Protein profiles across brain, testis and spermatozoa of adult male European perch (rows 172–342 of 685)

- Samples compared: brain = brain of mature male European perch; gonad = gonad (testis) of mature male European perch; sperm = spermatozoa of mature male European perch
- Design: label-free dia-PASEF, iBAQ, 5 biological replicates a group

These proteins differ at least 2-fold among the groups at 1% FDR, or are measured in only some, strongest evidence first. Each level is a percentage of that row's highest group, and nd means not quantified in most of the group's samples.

id	protein	brain	gonad	sperm
PFLUV_G00248230	Radial spoke head component 1	5	7	100
A0A484C8D6	methylmalonate-semialdehyde dehydrogenase (CoA acylating)	55	3	100
PFLUV_G00196400	Ig-like domain-containing protein	100	3	3
A0A6A5EST3	E3 ubiquitin-protein ligase CHIP	5	8	100
A0A6A5F4T2	BCL2-associated athanogene 6	3	39	100
PFLUV_G00053290	Tubulin alpha chain	nd	4	100
A0A6A5EBI2	AAA+ ATPase domain-containing protein	4	14	100
PFLUV_G00276900	CD99 molecule	3	100	nd
A0A6A5EBN6	Vesicle-fusing ATPase	100	8	6
A0A484C4C7	Ig-like domain-containing protein	100	nd	4
PFLUV_G00270700	C2H2-type domain-containing protein	4	4	100
A0A6A5F4P1	MAP2/Tau projection domain-containing protein	100	5	17
EPR50_G00046380	IF rod domain-containing protein	100	4	3
A0A6A5EJY2	S100/CaBP-9k-type calcium binding subdomain domain-containing protein	3	100	3
A0A6A5ECD5	Caldesmon 1b	4	100	4
PFLUV_G00002320	T-complex protein 1 subunit delta	5	5	100
A0A484CXZ9	Stress-70 protein, mitochondrial	4	6	100
PFLUV_G00196480	Ig-like domain-containing protein	5	19	100
A0A6A5EU77	Nucleolin	76	100	2
PFLUV_G00174090	Parvalbumin	100	6	4
A0A6A5EM95	Tropomyosin beta chain	9	100	5
PFLUV_G00263180	Uncharacterized protein	100	3	5
A0A6A5FHA3	Dynein axonemal intermediate chain 1	3	12	100
A0A6A5E5H9	ATP-citrate synthase	4	4	100
A0A6A5FQS5	Heme-binding protein soul5, like	3	23	100
A0A6A5EH62	Myosin tail domain-containing protein	100	78	5
EPR50_G00065310	Ubiquitin carboxyl-terminal hydrolase MINDY	6	6	100
A0A6A5FEC2	Triosephosphate isomerase	100	4	30
PFLUV_G00246090	Globin domain-containing protein	100	62	3
A0A6A5DS29	Isoaspartyl peptidase/L-asparaginase	100	6	3
A0A6A5FEQ0	Adenosylhomocysteinase	6	31	100
A0A6A5FA73	Apolipoprotein M	100	4	4
A0A6A5DNC8	Nucleoporin 58	3	17	100
A0A484D2T7	BCL2 like 13	3	20	100
A0A6A5E289	Anterior gradient 1	nd	2	100
A0A6A5EGG1	Thioredoxin domain-containing protein	12	2	100
PFLUV_G00193320	Sodium/potassium-transporting ATPase subunit beta	100	3	8
A0A6A5E4Q0	MPN domain-containing protein	nd	5	100
A0A6A5EA78	Translin-associated protein X	7	9	100
A0A6A5FAT4	Stathmin-4	4	14	100
A0A6A5FIG3	Aspartate aminotransferase	31	3	100
A0A6A5DY38	Septin-type G domain-containing protein	nd	100	4
A0A484CZV7	Epidermal growth factor receptor substrate 15	19	100	4
A0A6A5FKX7	Dehydrogenase/reductase SDR family member 11	52	4	100
A0A6A5EQ69	Serine/threonine-protein phosphatase	100	nd	4
A0A6A5F9K4	Retinal rod rhodopsin-sensitive cGMP 3',5'-cyclic phosphodiesterase subunit delta	4	8	100
A0A6A5E6B6	Ribose-phosphate pyrophosphokinase 1	9	5	100
A0A6A5E2Z2	Amidohydrolase-related domain-containing protein	28	3	100
A0A6A5FFW6	SH3 domain-containing protein	100	40	4
PFLUV_G00105270	Uncharacterized protein	9	100	3
A0A484D063	Cystathionine gamma-lyase	83	100	4
A0A6A5EJM8	AIG1-type G domain-containing protein	5	5	100
A0A6A5FHU2	Sodium/potassium-transporting ATPase subunit alpha	100	6	15
EPR50_G00243650	Peptidase M3A/M3B catalytic domain-containing protein	6	7	100
A0A6A5E2R5	Heme-binding protein 2	100	5	8
PFLUV_G00068380	Cilia- and flagella-associated protein 77	4	16	100
A0A6A5ES87	Tektin	6	5	100
A0A6A5ETL9	Ubiquitin carboxyl-terminal hydrolase	6	8	100
PFLUV_G00144800	D-3-phosphoglycerate dehydrogenase	8	3	100
PFLUV_G00002640	Aminopeptidase puromycin sensitive	4	6	100
A0A484D6S7	CHCH domain-containing protein	100	5	14
A0A6A5E119	NIF3-like protein 1	5	12	100
PFLUV_G00161030	Lipocalin/cytosolic fatty-acid binding domain-containing protein	100	6	7
PFLUV_G00069290	Hyaluronan and proteoglycan link protein 1	100	3	nd
A0A6A5E9V7	RRM domain-containing protein	88	100	5
A0A6A5DWU1	5'-nucleotidase	6	6	100
A0A6A5FMS3	Calcium-transporting ATPase	5	6	100
AK2	Adenylate kinase 2, mitochondrial	10	4	100
PFLUV_G00126430	Electron transfer flavoprotein-ubiquinone oxidoreductase	5	6	100
A0A6A5ENF8	IF rod domain-containing protein	100	34	3
A0A6A5E9K4	aldehyde dehydrogenase (NAD(+))	5	14	100
A0A6A5ELI9	Enoyl reductase (ER) domain-containing protein	100	29	5
A0A6A5E7D8	Sodium/potassium-transporting ATPase subunit beta	100	11	7
PFLUV_G00193750	J domain-containing protein	nd	6	100
A0A6A5E9M4	AAA+ ATPase domain-containing protein	3	54	100
A0A6A5EJS5	GRAM domain-containing protein	5	nd	100
A0A6A5FP23	Calpain catalytic domain-containing protein	5	3	100
EPR50_G00086180	Uncharacterized protein	4	31	100
A0A6A5E3F7	Sperm-associated antigen 6	3	5	100
A0A6A5FFB5	Prostaglandin E synthase 3	7	11	100
A0A6A5E567	glutamate dehydrogenase	4	4	100
A0A6A5FME2	DDB1- and CUL4-associated factor 1	6	3	100
EPR50_G00085750	GTPase KRas	100	7	10
A0A6A5EAA2	Nucleoplasmin core domain-containing protein	3	100	nd
A0A6A5E6X5	14-3-3 domain-containing protein	18	6	100
A0A484DK58	T-complex protein 1 subunit gamma	6	3	100
EPR50_G00193110	Cytochrome b5 domain-containing protein 1	7	7	100
A0A6A5EG52	Glutathione S-transferase rho	100	3	15
A0A6A5EJM0	Aconitate hydratase, mitochondrial	12	4	100
PFLUV_G00198690	Complement component C6	4	nd	100
A0A6A5EQB6	Phosphoglycerate kinase	42	5	100
PFLUV_G00266590	Nudix hydrolase domain-containing protein	10	8	100
A0A6A5FIS3	Uncharacterized protein	100	5	3
PFLUV_G00198930	Sperm-associated antigen 8	7	7	100
PFLUV_G00105700	Thimet oligopeptidase	7	8	100
EPR50_G00038230	Ubiquitin-like domain-containing protein	6	49	100
A0A484C8T3	LsmAD domain-containing protein	11	100	8
PFLUV_G00095520	Microtubule-associated protein 1A	100	4	5
A0A6A5FHS8	RuvB-like helicase	7	5	100
A0A484DKL5	Beta-actin	9	100	2
PFLUV_G00034390	Tropomyosin alpha-1 chain	100	9	8
PFLUV_G00213660	Calpain catalytic domain-containing protein	10	15	100
A0A484D6X7	peptidylprolyl isomerase	100	18	8
PFLUV_G00087570	Apolipoprotein C-IV	61	100	5
A0A6A5FCE9	Calretinin	100	11	7
A0A6A5EKP4	Catenin beta-1	100	12	4
A0A6A5E8N5	H15 domain-containing protein	nd	7	100
A0A6A5F092	Ig-like domain-containing protein	100	nd	5
A0A484C6K6	Palmitoyl-protein thioesterase ABHD10, mitochondrial	67	8	100
A0A484CJ64	Oxysterol-binding protein	9	17	100
A0A6A5EPP4	Pterin-4-alpha-carbinolamine dehydratase	2	12	100
A0A6A5F3F4	Coronin	4	72	100
A0A6A5FQV9	Phosphoglycerate mutase	100	7	18
A0A6A5F020	Apolipoprotein A-IV a	6	16	100
PFLUV_G00030560	Bifunctional purine biosynthesis protein ATIC	21	7	100
A0A484CX41	RRM domain-containing protein	10	100	5
PFLUV_G00120570	G protein-regulated inducer of neurite outgrowth C-terminal domain-containing protein	100	9	7
A0A6A5E206	ATP synthase peripheral stalk subunit F6	100	76	7
A0A6A5ED22	Uncharacterized protein	nd	4	100
A0A6A5EIZ3	Eukaryotic translation initiation factor 3 subunit C	nd	100	7
A0A6A5F390	26S proteasome non-ATPase regulatory subunit 4	7	5	100
PFLUV_G00190990	HMG box domain-containing protein	75	100	3
A0A6A5FMT5	Transketolase	100	65	8
A0A6A5DPS3	Granulins domain-containing protein	17	100	5
A0A6A5FG98	Rab GDP dissociation inhibitor	100	6	9
A0A6A5EPI0	Sulfatase N-terminal domain-containing protein	nd	100	8
PFLUV_G00233520	Cilia- and flagella-associated protein 99	4	5	100
A0A6A5FI59	Serpin domain-containing protein	8	13	100
A0A6A5FLF4	Enoyl CoA hydratase 1, peroxisomal	44	100	7
PFLUV_G00072420	Calponin-homology (CH) domain-containing protein	8	6	100
A0A6A5F6S0	UBX domain-containing protein 1	100	53	6
A0A6A5FNV6	Myeloid leukemia factor 1	5	6	100
A0A6A5EX13	Sushi domain-containing protein	6	nd	100
PFLUV_G00021130	N-acetylated alpha-linked acidic dipeptidase 2	5	100	5
PFLUV_G00126340	Aspartylglucosaminidase	14	100	nd
PFLUV_G00050060	peptidyl-tRNA hydrolase	100	6	51
EPR50_G00148070	Cytosolic non-specific dipeptidase	18	9	100
PFLUV_G00172210	Heat shock protein 70	8	21	100
A0A6A5DW77	Microtubule-associated protein	100	6	5
EPR50_G00010890	Malate dehydrogenase	60	6	100
A0A6A5FQ68	TOG domain-containing protein	25	9	100
A0A484D2V8	Cadherin domain-containing protein	100	7	12
A0A6A5F5N6	NADH dehydrogenase [ubiquinone] 1 alpha subcomplex subunit 13	7	100	5
A0A6A5EER1	Guanylate kinase-like domain-containing protein	10	18	100
EPR50_G00083890	Guanine nucleotide-binding protein G(O) subunit alpha	100	8	20
A0A484CN51	Ig-like domain-containing protein	100	6	4
A0A6A5DN13	26S proteasome regulatory subunit 7	11	15	100
A0A6A5DSG0	Ubiquitin-like domain-containing protein	100	37	7
A0A484DJJ7	Alpha-mannosidase	11	100	13
A0A6A5EA76	Phosphoglycerate mutase	100	7	24
A0A6A5FK68	VOC domain-containing protein	8	14	100
A0A6A5EZG9	UMP-CMP kinase	100	4	57
A0A6A5DWB3	LIM and SH3 domain protein 1	10	100	nd
A0A484C652	Armadillo repeat-containing domain-containing protein	8	11	100
A0A6A5EFM5	Doublecortin domain-containing protein	5	11	100
A0A6A5EZS0	SUN domain-containing protein	12	12	100
A0A6A5E877	Complexin-1	100	4	3
A0A6A5ECH6	Peptidyl-prolyl cis-trans isomerase	15	7	100
A0A6A5E7G5	SH3 domain-containing protein	100	12	9
C3UZX0	Fatty acid binding protein H6 isoform	10	8	100
A0A484CDS0	78 kDa glucose-regulated protein	11	46	100
A0A484C2D2	ATP synthase subunit beta	100	6	66
PFLUV_G00063920	Proprotein convertase subtilisin/kexin type 1 inhibitor, like	100	9	7
PFLUV_G00121660	ATP synthase subunit O, mitochondrial	21	5	100
A0A6A5F7P6	F-actin-capping protein subunit alpha	100	nd	7
PFLUV_G00119940	MICOS complex subunit MIC60	4	55	100
A0A6A5FGY2	UBX domain-containing protein	11	8	100
A0A484DLZ5	Succinate--CoA ligase	97	7	100
A0A484DC86	Transitional endoplasmic reticulum ATPase	18	7	100
A0A6A5DNA6	CYTH domain-containing protein	11	15	100
A0A6A5ESN3	AU RNA binding protein/enoyl-CoA hydratase	100	19	11